## Phosphorylation sites in human coronary artery endothelial cells after brief CRELD2 or VEGFA stimulation

Cultured human coronary artery endothelial cells were left untreated or exposed for 5 or 15 minutes to recombinant CRELD2 (100 ng/ml) or VEGFA (50 ng/ml), and their phosphopeptides were enriched and measured. CRELD2 is a secreted protein induced by endoplasmic reticulum stress that the study proposes as an angiogenic growth factor after myocardial infarction. VEGFA, the classic angiogenic factor acting through VEGFR2, serves as a reference stimulus. Exposures this short change phosphorylation rather than protein amounts.

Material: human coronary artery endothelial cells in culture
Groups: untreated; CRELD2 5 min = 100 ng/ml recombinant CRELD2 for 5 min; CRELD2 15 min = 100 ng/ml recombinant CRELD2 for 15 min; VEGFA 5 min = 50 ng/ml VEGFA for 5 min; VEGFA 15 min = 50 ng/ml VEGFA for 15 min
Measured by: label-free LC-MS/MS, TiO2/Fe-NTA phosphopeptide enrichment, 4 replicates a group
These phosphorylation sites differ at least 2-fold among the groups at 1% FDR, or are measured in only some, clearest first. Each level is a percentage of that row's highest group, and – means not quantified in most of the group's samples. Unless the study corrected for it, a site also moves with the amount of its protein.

| Symbol | Residue | Accession | Protein name | untreated | CRELD2 5 min | CRELD2 15 min | VEGFA 5 min | VEGFA 15 min |
| --- | --- | --- | --- | --- | --- | --- | --- | --- |
| PLCB3 | S537 | Q01970 | 1-phosphatidylinositol 4,5-bisphosphate phosphodiesterase beta-3 | 7 | 8 | 4 | 94 | 100 |
| TBC1D4 | S591 | O60343 | TBC1 domain family member 4 | 80 | 100 | 70 | 28 | 4 |
| PPP1R12A | S507 | O14974 | Protein phosphatase 1 regulatory subunit 12A | 8 | 10 | 12 | 78 | 100 |
| FUNDC2 | S151 | Q9BWH2 | FUN14 domain-containing protein 2 | 5 | 4 | 5 | 14 | 100 |
| TMX1 | S270 | Q9H3N1 | Thioredoxin-related transmembrane protein 1 | 5 | 5 | 4 | 34 | 100 |
| MLLT1 | S475 | Q03111 | Protein ENL | 100 | 79 | – | <1 | 52 |
| ZNF22 | S49 | P17026 | Zinc finger protein 22 | 6 | 9 | 14 | 13 | 100 |
| ERF | T526 | P50548 | ETS domain-containing transcription factor ERF | 13 | 10 | 16 | 100 | 92 |
| MAP1B | S1852 | P46821 | Microtubule-associated protein 1B | – | 9 | 9 | 42 | 100 |
| PHLDB1 | S430 | Q86UU1 | Pleckstrin homology-like domain family B member 1 | 11 | 12 | 9 | 100 | 95 |
| STRN4 | T377 | Q9NRL3 | Striatin-4 | 13 | 11 | 15 | 100 | 84 |
| WFS1 | S32 | O76024 | Wolframin | 15 | 18 | 11 | 79 | 100 |
| RBM7 | S136 | Q9Y580 | RNA-binding protein 7 | 8 | 11 | 12 | 29 | 100 |
| LIMA1 | S369 | Q9UHB6 | LIM domain and actin-binding protein 1 | 8 | 7 | 8 | 100 | 45 |
| PRKD1 | S237 | Q15139 | Serine/threonine-protein kinase D1 | – | 5 | – | 60 | 100 |
| SGTB | S297 | Q96EQ0 | Small glutamine-rich tetratricopeptide repeat-containing protein beta | 17 | 14 | 17 | 48 | 100 |
| CDC42BPA | S1651 | Q5VT25 | Non-specific serine/threonine protein kinase | 16 | 19 | 22 | 100 | 100 |
| TMSB4X | T23 | P62328 | Thymosin beta-4 | 22 | 14 | 15 | 100 | 78 |
| RBM34 | S14 | P42696 | RNA-binding protein 34 | 16 | 21 | 18 | 33 | 100 |
| MAP3K3 | S340 | Q99759 | Mitogen-activated protein kinase kinase kinase 3 | 99 | 100 | 80 | 36 | 19 |
| FNBP4 | S432 | Q8N3X1 | Formin-binding protein 4 | 97 | 2 | – | – | 100 |
| PJA1 | S70 | Q8NG27 | E3 ubiquitin-protein ligase Praja-1 | 99 | 100 | 95 | 9 | 91 |
| EML3 | T881 | Q32P44 | Echinoderm microtubule-associated protein-like 3 | 14 | 20 | 14 | 33 | 100 |
| THRAP3 | S575 | Q9Y2W1 | Thyroid hormone receptor-associated protein 3 | 16 | 21 | 16 | 100 | 78 |
| TNIK | S640 | Q9UKE5 | TRAF2 and NCK-interacting protein kinase | 29 | 20 | 22 | 82 | 100 |
| SSR3 | S105 | Q9UNL2 | Translocon-associated protein subunit gamma | 10 | 9 | – | 27 | 100 |
| SUGT1 | T265 | Q9Y2Z0 | Protein SGT1 homolog | 18 | 21 | 21 | 29 | 100 |
| GIGYF1 | S638 | O75420 | GRB10-interacting GYF protein 1 | 20 | 23 | 24 | 65 | 100 |
| MAP2 | S821 | P11137 | Microtubule-associated protein 2 | 19 | 8 | 15 | 71 | 100 |
| RAI14 | T297 | Q9P0K7 | Ankycorbin | 10 | 10 | 11 | 100 | 66 |
| CEP131 | S47 | Q9UPN4 | Centrosomal protein of 131 kDa | 26 | 22 | 22 | 55 | 100 |
| PDCD4 | S457 | Q53EL6 | Programmed cell death protein 4 | 20 | 35 | 29 | 59 | 100 |
| MAP2 | S833 | P11137 | Microtubule-associated protein 2 | 23 | 29 | 28 | 55 | 100 |
| NELFE | S115 | P18615 | Negative elongation factor E | 22 | 24 | 23 | 82 | 100 |
| AHNAK | S135 | Q09666 | Neuroblast differentiation-associated protein AHNAK | 9 | 12 | 19 | 64 | 100 |
| RPA1 | T204 | P27694 | Replication protein A 70 kDa DNA-binding subunit | 15 | 23 | 12 | 65 | 100 |
| NOP2 | S58 | P46087 | 28S rRNA (cytosine(4447)-C(5))-methyltransferase | – | – | – | 11 | 100 |
| PALLD | S893 | Q8WX93 | Palladin | 28 | 22 | 26 | 32 | 100 |
| PRKRA | S18 | O75569 | Interferon-inducible double-stranded RNA-dependent protein kinase activator A | 21 | 26 | 24 | 78 | 100 |
| ZMYM4 | S1181 | Q5VZL5 | Zinc finger MYM-type protein 4 | – | 14 | – | 45 | 100 |
| MYO1C | S29 | O00159 | Unconventional myosin-Ic | – | – | 11 | 92 | 100 |
| C10orf32-ASMT | S45 | A0A0B4J1R7 | UPF0693 protein C10orf32 | – | 11 | – | 94 | 100 |
| CLN6 | S31 | Q9NWW5 | Ceroid-lipofuscinosis neuronal protein 6 | 27 | 22 | 26 | 100 | 96 |
| TRA2A | S236 | Q13595 | Transformer-2 protein homolog alpha | – | – | – | 5 | 100 |
| ENSA | S109 | O43768 | Alpha-endosulfine | 100 | 92 | 90 | 6 | 7 |
| SPECC1L | S832 | Q69YQ0 | Cytospin-A | 30 | 29 | 28 | 77 | 100 |
| SRRM2 | T2289 | Q9UQ35 | Serine/arginine repetitive matrix protein 2 | – | 7 | 7 | 55 | 100 |
| MEPCE | S152 | Q7L2J0 | 7SK snRNA methylphosphate capping enzyme | – | 13 | 13 | 44 | 100 |
| TNKS1BP1 | S1545 | Q9C0C2 | 182 kDa tankyrase-1-binding protein | 21 | 22 | 21 | 66 | 100 |
| RPL19 | S189 | P84098 | Ribosomal protein L19 | 17 | 21 | 22 | 35 | 100 |
| GAPVD1 | S902 | Q14C86 | GTPase-activating protein and VPS9 domain-containing protein 1 | 34 | 41 | 23 | 100 | 84 |
| VAPB | S158 | O95292 | Vesicle-associated membrane protein-associated protein B/C | – | 11 | – | 37 | 100 |
| PUM2 | S587 | Q8TB72 | Pumilio homolog 2 | – | 18 | 22 | 100 | 87 |
| PNN | S66 | Q9H307 | Pinin | 21 | 23 | 21 | 59 | 100 |
| VIM | S72 | P08670 | Vimentin | 7 | 28 | 18 | 34 | 100 |
| FLNC | S2623 | Q14315 | Filamin-C | – | 14 | 11 | 42 | 100 |
| DHCR7 | S14 | Q9UBM7 | 7-dehydrocholesterol reductase | 28 | 17 | – | 100 | 57 |
| PRKAA1 | S496 | Q13131 | 5'-AMP-activated protein kinase catalytic subunit alpha-1 | 14 | – | 20 | 52 | 100 |
| BCL9L | S118 | Q86UU0 | B-cell CLL/lymphoma 9-like protein | 18 | 28 | 31 | 40 | 100 |
| RRP1B | S706 | Q14684 | Ribosomal RNA processing protein 1 homolog B | 13 | 15 | 10 | 26 | 100 |
| AHNAK | S5110 | Q09666 | Neuroblast differentiation-associated protein AHNAK | 31 | 32 | 27 | 75 | 100 |
| ARHGAP21 | S924 | Q5T5U3 | Rho GTPase-activating protein 21 | 25 | 22 | 24 | 47 | 100 |
| MAP3K3 | S166 | Q99759 | Mitogen-activated protein kinase kinase kinase 3 | 32 | 31 | 35 | 94 | 100 |
| MKL1 | S511 | E7ER32 | MKL/myocardin-like protein 1 | – | – | 12 | 100 | 83 |
| RASIP1 | S322 | Q5U651 | Ras-interacting protein 1 | 35 | 36 | 22 | 100 | 43 |
| DYNC1LI1 | S516 | Q9Y6G9 | Cytoplasmic dynein 1 light intermediate chain 1 | 21 | 19 | 28 | 26 | 100 |
| AHNAK | S5780 | Q09666 | Neuroblast differentiation-associated protein AHNAK | 11 | 13 | 14 | 45 | 100 |
| SLC7A11 | S26 | Q9UPY5 | Cystine/glutamate transporter | 21 | 13 | 13 | 100 | 78 |
| PXN | S106 | P49023 | Paxillin | 20 | 26 | 27 | 57 | 100 |
| ANKLE2 | S268 | Q86XL3 | Ankyrin repeat and LEM domain-containing protein 2 | 33 | 14 | 27 | 94 | 100 |
| TRAPPC12 | S182 | Q8WVT3 | Trafficking protein particle complex subunit 12 | 12 | – | – | 53 | 100 |
| YLPM1 | S756 | P49750 | YLP motif-containing protein 1 | 37 | 29 | 25 | 48 | 100 |
| TBC1D22B | S116 | Q9NU19 | TBC1 domain family member 22B | 37 | 31 | 31 | 100 | 78 |
| DDX10 | S831 | Q13206 | Probable ATP-dependent RNA helicase DDX10 | 16 | – | – | 41 | 100 |
| DVL3 | S48 | Q92997 | Segment polarity protein dishevelled homolog DVL-3 | 48 | 100 | 44 | – | 12 |
| RBBP6 | S1625 | Q7Z6E9 | E3 ubiquitin-protein ligase RBBP6 | – | 24 | 20 | 35 | 100 |
| CTIF | S299 | O43310 | CBP80/20-dependent translation initiation factor | 20 | 25 | 20 | 42 | 100 |
| LIMCH1 | S377 | Q9UPQ0 | LIM and calponin homology domains-containing protein 1 | 21 | 28 | 19 | 70 | 100 |
| TRIM28 | S473 | Q13263 | Transcription intermediary factor 1-beta | 26 | 31 | 25 | 33 | 100 |
| KAT7 | S57 | O95251 | Histone acetyltransferase KAT7 | 100 | 71 | 69 | 59 | 18 |
| BRAF | S151 | P15056 | Serine/threonine-protein kinase B-raf | – | 15 | – | 72 | 100 |
| SEC16A | T2054 | O15027 | Protein transport protein Sec16A | 15 | 25 | 25 | 54 | 100 |
| MAST4 | S2520 | O15021 | Microtubule-associated serine/threonine-protein kinase 4 | 34 | 32 | 30 | 100 | 85 |
| ARHGAP35 | S589 | Q9NRY4 | Rho GTPase-activating protein 35 | – | – | – | 30 | 100 |
| DUSP6 | S351 | Q16828 | Dual specificity protein phosphatase 6 | 22 | 25 | 21 | 100 | 52 |
| RABGEF1 | S124 | Q9UJ41 | Rab5 GDP/GTP exchange factor | 85 | 100 | 100 | 69 | 23 |
| STMN1 | S25 | P16949 | Stathmin | – | – | 15 | 74 | 100 |
| RPS6 | S236 | P62753 | Small ribosomal subunit protein eS6 | 36 | 51 | 39 | 46 | 100 |
| SHE | S341 | Q5VZ18 | SH2 domain-containing adapter protein E | 33 | 31 | 28 | 100 | 88 |
| DENND5A | S193 | Q6IQ26 | DENN domain-containing protein 5A | 28 | 29 | 30 | 81 | 100 |
| SRPK2 | S494 | P78362 | SRSF protein kinase 2 | 29 | 32 | 40 | 20 | 100 |
| RPS6 | S240 | P62753 | Small ribosomal subunit protein eS6 | 34 | 47 | 39 | 42 | 100 |
| CD2AP | S256 | Q9Y5K6 | CD2-associated protein | 55 | 40 | 36 | 100 | 28 |
| MAP1B | T1853 | P46821 | Microtubule-associated protein 1B | 48 | 38 | 24 | 100 | 80 |
| LMNB2 | T34 | Q03252 | Lamin-B2 | 39 | 35 | 37 | 44 | 100 |
| FUBP3 | T76 | Q96I24 | Far upstream element-binding protein 3 | 22 | – | – | 100 | 53 |
| MYO9B | T1346 | Q13459 | Unconventional myosin-IXb | 34 | 38 | 38 | 64 | 100 |
| MICALL1 | S640 | Q8N3F8 | MICAL-like protein 1 | 100 | 85 | 80 | 46 | 24 |
| GAB3 | S482 | Q8WWW8 | GRB2-associated-binding protein 3 | 28 | – | 35 | 89 | 100 |
| CTTN | S405 | Q14247 | Src substrate cortactin | 29 | 27 | 39 | 40 | 100 |
| GIGYF1 | S137 | O75420 | GRB10-interacting GYF protein 1 | 74 | 61 | 52 | 100 | 31 |
| FILIP1L | S1049 | Q4L180 | Filamin A-interacting protein 1-like | 31 | 28 | 35 | 62 | 100 |
| ARL6IP6 | T19 | Q8N6S5 | ADP-ribosylation factor-like protein 6-interacting protein 6 | 25 | 30 | 33 | 67 | 100 |
| BCL9 | S104 | O00512 | B-cell CLL/lymphoma 9 protein | – | 26 | 31 | 60 | 100 |
| PTPN12 | S449 | Q05209 | Tyrosine-protein phosphatase non-receptor type 12 | 59 | 100 | 60 | 92 | 23 |
| KIAA1671 | S1224 | Q9BY89 | Uncharacterized protein KIAA1671 | 100 | 74 | 95 | 29 | 48 |
| NES | S891 | P48681 | Nestin | 31 | 45 | 39 | 46 | 100 |
| CEP170B | S1180 | J3KQR7 | Centrosomal protein of 170 kDa protein B | 57 | 29 | 33 | 100 | 98 |
| BAG3 | S289 | O95817 | BAG family molecular chaperone regulator 3 | 87 | 93 | 100 | 41 | 32 |
| TRIO | S2671 | O75962 | Triple functional domain protein | 46 | 38 | 32 | 100 | 56 |
| SLC9A1 | S703 | P19634 | Sodium/hydrogen exchanger 1 | 26 | 23 | 26 | 65 | 100 |
| TP53BP1 | T1056 | Q12888 | TP53-binding protein 1 | 31 | 34 | 33 | 55 | 100 |
| PPP1R12C | S407 | Q9BZL4 | Protein phosphatase 1 regulatory subunit 12C | 23 | – | 25 | 76 | 100 |
| CDK16 | S110 | Q00536 | Cyclin-dependent kinase 16 | 25 | 21 | – | 56 | 100 |
| DMXL1 | S1896 | Q9Y485 | DmX-like protein 1 | 30 | 34 | 28 | 45 | 100 |
| MARCKS | S101 | P29966 | Myristoylated alanine-rich C-kinase substrate | 39 | 36 | 39 | 48 | 100 |
| JCAD | S755 | Q9P266 | Junctional cadherin 5-associated protein | 25 | – | 24 | 100 | 81 |
| TJP2 | S978 | Q9UDY2 | Tight junction protein ZO-2 | 100 | 89 | 82 | 39 | 52 |
| SYMPK | S1259 | Q92797 | Symplekin | 90 | 97 | 100 | 62 | 30 |
| BAG3 | T285 | O95817 | BAG family molecular chaperone regulator 3 | 74 | 100 | 81 | 34 | 27 |
| SRSF9 | S204 | Q13242 | Serine/arginine-rich splicing factor 9 | 25 | 35 | 45 | 51 | 100 |
| PRRC2A | S1004 | P48634 | Protein PRRC2A | 36 | 31 | 40 | 79 | 100 |
| RALGAPA2 | S486 | Q2PPJ7 | Ral GTPase-activating protein subunit alpha-2 | 24 | 26 | 23 | 100 | 95 |
| RNF25 | S450 | Q96BH1 | E3 ubiquitin-protein ligase RNF25 | 38 | 40 | 32 | 86 | 100 |
| NHSL2 | S466 | A0A1W2PQQ1 | NHS-like protein 2 | 38 | 30 | 33 | 100 | 91 |
| ATF7 | T53 | P17544 | Cyclic AMP-dependent transcription factor ATF-7 | 29 | 52 | 68 | 84 | 100 |
| SERBP1 | S234 | Q8NC51 | SERPINE1 mRNA-binding protein 1 | 28 | 38 | 27 | 42 | 100 |
| PHF2 | S625 | O75151 | Lysine-specific demethylase PHF2 | – | 33 | 36 | 100 | 88 |
| MAP7D1 | S442 | Q3KQU3 | MAP7 domain-containing protein 1 | – | 34 | 30 | 99 | 100 |
| TACC2 | S2317 | O95359 | Transforming acidic coiled-coil-containing protein 2 | 100 | 90 | 71 | 41 | 27 |
| AAK1 | S846 | Q2M2I8 | AP2-associated protein kinase 1 | – | – | – | 35 | 100 |
| PACS2 | S416 | Q86VP3 | Phosphofurin acidic cluster sorting protein 2 | 38 | 42 | 45 | 100 | 79 |
| NUP214 | T437 | P35658 | Nuclear pore complex protein Nup214 | 32 | 31 | 34 | 59 | 100 |
| EIF4G1 | S1231 | Q04637 | Eukaryotic translation initiation factor 4 gamma 1 | 26 | 27 | 32 | 45 | 100 |
| PHLDB2 | S73 | Q86SQ0 | Pleckstrin homology-like domain family B member 2 | 96 | 96 | 100 | 38 | 39 |
| PML | T867 | P29590 | Protein PML | 40 | 47 | 44 | 52 | 100 |
| NUP214 | S433 | P35658 | Nuclear pore complex protein Nup214 | 33 | 32 | 35 | 45 | 100 |
| ANKS1A | S647 | Q92625 | Ankyrin repeat and SAM domain-containing protein 1A | 85 | 100 | 84 | 66 | 28 |
| EHBP1 | S1058 | Q8NDI1 | EH domain-binding protein 1 | 28 | 35 | 35 | 41 | 100 |
| ABLIM1 | S458 | O14639 | Actin-binding LIM protein 1 | 98 | 100 | 97 | 67 | 36 |
| TAB3 | S385 | Q8N5C8 | TAK1-binding protein 3, isoform CRA_c | 100 | 80 | 85 | 53 | 36 |
| CTNND1 | S899 | O60716 | Catenin delta-1 | 100 | 70 | 77 | 43 | 43 |
| PHLDB1 | S971 | Q86UU1 | Pleckstrin homology-like domain family B member 1 | 96 | 79 | 100 | 36 | 45 |
| HDAC7 | S181 | Q8WUI4 | Histone deacetylase | 42 | 43 | 50 | 88 | 100 |
| PRAG1 | S745 | Q86YV5 | Inactive tyrosine-protein kinase PRAG1 | 42 | 38 | 41 | 50 | 100 |
| WIPI2 | S413 | Q9Y4P8 | WD repeat domain phosphoinositide-interacting protein 2 | 40 | 51 | 53 | 69 | 100 |
| MYCBP2 | S3505 | O75592 | E3 ubiquitin-protein ligase MYCBP2 | 41 | 36 | 45 | 67 | 100 |
| MLLT4 | S1234 | A8MQ02 | Afadin | 100 | 94 | 84 | 42 | 46 |
| RGS12 | S172 | O14924 | Regulator of G-protein signaling 12 | 37 | 45 | 51 | 100 | 97 |
| DOCK4 | S1717 | Q8N1I0 | Dedicator of cytokinesis protein 4 | – | – | 39 | 62 | 100 |
| ABCC1 | S915 | P33527 | Multidrug resistance-associated protein 1 | 61 | 54 | 40 | 100 | 100 |
| TP53BP2 | S480 | Q13625 | Apoptosis-stimulating of p53 protein 2 | 100 | 81 | 87 | 37 | 49 |
| NCL | T76 | P19338 | Nucleolin | 61 | 89 | 100 | 44 | 42 |
| CLASP1 | S646 | Q7Z460 | CLIP-associating protein 1 | 45 | 49 | 51 | 98 | 100 |
| PIKFYVE | S1754 | Q9Y2I7 | 1-phosphatidylinositol 3-phosphate 5-kinase | 89 | 84 | 100 | 67 | 42 |
| ABLIM3 | S585 | O94929 | Actin-binding LIM protein 3 | 100 | 81 | 87 | 75 | 44 |
| PITPNM2 | S644 | Q9BZ72 | Membrane-associated phosphatidylinositol transfer protein 2 | 46 | 44 | 53 | 97 | 100 |
| CSDE1 | T761 | O75534 | Cold shock domain-containing protein E1 | 99 | 93 | 100 | – | 39 |
| LARP1 | T526 | Q6PKG0 | La-related protein 1 | 95 | 98 | 100 | 72 | 46 |
| CDC20 | S41 | Q12834 | Cell division cycle protein 20 homolog | 82 | 100 | 94 | – | 49 |
| ARFGEF1 | S1569 | Q9Y6D6 | Brefeldin A-inhibited guanine nucleotide-exchange protein 1 | 84 | 84 | 100 | 71 | 41 |
| ANKRD11 | S834 | Q6UB99 | Ankyrin repeat domain-containing protein 11 | 100 | 76 | 42 | 78 | 60 |
| ITSN1 | S986 | Q15811 | Intersectin-1 | 100 | 96 | 95 | 65 | 43 |
| ADAM9 | S758 | Q13443 | Disintegrin and metalloproteinase domain-containing protein 9 | 100 | 99 | 76 | 68 | 43 |
| DAB2IP | S887 | H0Y3A3 | Disabled homolog 2-interacting protein | 100 | 100 | 91 | 69 | 46 |
| PIK3C2A | S338 | O00443 | Phosphatidylinositol 4-phosphate 3-kinase C2 domain-containing subunit alpha | 51 | 71 | 47 | 100 | 78 |
| SORBS2 | S259 | O94875 | Sorbin and SH3 domain-containing protein 2 | 49 | 69 | 67 | 94 | 100 |
| TBC1D4 | S588 | O60343 | TBC1 domain family member 4 | 51 | 50 | 55 | 82 | 100 |

Many of the sites that peak after VEGFA belong to signalling proteins, among them phospholipase C beta 3, protein kinase D1, GAB3 and the myosin phosphatase subunit PPP1R12A, and these sites stay low after CRELD2. Some sites move the other way under VEGFA, such as TBC1D4 S591 and MAP3K3 S340, which are lowest after 15 minutes of VEGFA. The CRELD2 response is subtler, in line with the authors' view that it signals mainly through AMPK and AKT rather than the full VEGF programme. The four replicates per condition are technical replicates, not independent cultures.